## Cardiac lipid profile of VLCAD-null and wild-type mice on chow (fed) or high-fat diet (fasted)

Very-long-chain acyl-CoA dehydrogenase (VLCAD) carries out the first step of mitochondrial beta-oxidation for long- and very-long-chain fatty acids. Inherited VLCAD deficiency can cause heart rhythm disturbances in newborns. Hearts were taken from seven-month-old male VLCAD-null mice and wild-type littermates and their lipids were measured by reversed-phase LC-MS in positive mode. The mice were either fed chow and killed in the fed state, or given a high-fat diet for two weeks and fasted for 24 hours, a stress known to worsen the human disease.

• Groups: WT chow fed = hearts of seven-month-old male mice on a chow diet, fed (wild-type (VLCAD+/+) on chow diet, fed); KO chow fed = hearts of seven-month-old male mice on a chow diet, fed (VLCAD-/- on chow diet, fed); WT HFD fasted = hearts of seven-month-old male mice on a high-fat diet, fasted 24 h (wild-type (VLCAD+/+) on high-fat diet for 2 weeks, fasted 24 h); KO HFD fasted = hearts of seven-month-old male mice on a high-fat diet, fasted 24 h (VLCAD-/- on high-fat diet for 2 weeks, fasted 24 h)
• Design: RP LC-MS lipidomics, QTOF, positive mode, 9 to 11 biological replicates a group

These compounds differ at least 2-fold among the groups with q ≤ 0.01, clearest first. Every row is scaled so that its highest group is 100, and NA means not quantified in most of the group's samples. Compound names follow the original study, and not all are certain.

| molecule | WT chow fed | KO chow fed | WT HFD fasted | KO HFD fasted |
| --- | --- | --- | --- | --- |
| PC 18:2_22:6 | 100 | 74 | 60 | 33 |
| PC 20:2_20:4 | 37 | 55 | 72 | 100 |
| PC 18:2_18:2 | 100 | 97 | 37 | 61 |
| SM 18:0;O2/16:0 | 25 | 51 | 46 | 100 |
| CAR 14:2 | 100 | 33 | 53 | 23 |
| CAR 18:1;O | 100 | 13 | 32 | 21 |
| PC 16:2_18:2 | 74 | 100 | 34 | 65 |
| CAR 18:2;O | 100 | 20 | 15 | 18 |
| PE 18:2_18:2 | 91 | 100 | 34 | 68 |
| HexCer 18:1;O2/16:0 | 26 | 94 | 43 | 100 |
| GlcCer 18:1;O2/24:1 | 24 | 85 | 68 | 100 |
| PC 18:2_22:5 | 100 | 88 | 70 | 44 |
| CAR 14:1 | 100 | 29 | 92 | 34 |
| PC 16:0_24:6 | 95 | 100 | 75 | 40 |
| PC 15:0_16:0 | 38 | 75 | 64 | 100 |
| PC 18:3_18:2 | 100 | 83 | 36 | 63 |
| PE 18:0_20:3 | 42 | 73 | 52 | 100 |
| PC 16:1_16:0 | 28 | 50 | 38 | 100 |
| CAR 18:3 | 100 | 47 | 50 | 26 |
| PC 17:1_18:2 | 62 | 38 | 52 | 100 |
| CAR 14:0 | 100 | 39 | 82 | 38 |
| CL 76:12 | 100 | 41 | 63 | 30 |
| PC 18:1_22:6 | 100 | 89 | 79 | 48 |
| PC 16:1_22:6 | 100 | 73 | 89 | 46 |
| PC O-18:0_22:4 | 45 | 100 | 41 | 48 |
| CAR 16:1 | 100 | 43 | 75 | 65 |

Phosphatidylcholines carrying 22:6 (docosahexaenoic acid), such as PC 18:2_22:6, PC 18:1_22:6 and PC 16:1_22:6, are lowest in knockout hearts after high-fat feeding and fasting. The arachidonate-containing PC 20:2_20:4 peaks in that same group. Long-chain acylcarnitines such as CAR 14:1 and CAR 14:0 are lower in knockout than in wild-type hearts under both conditions. Diet and feeding state were changed together, so their separate effects cannot be told apart.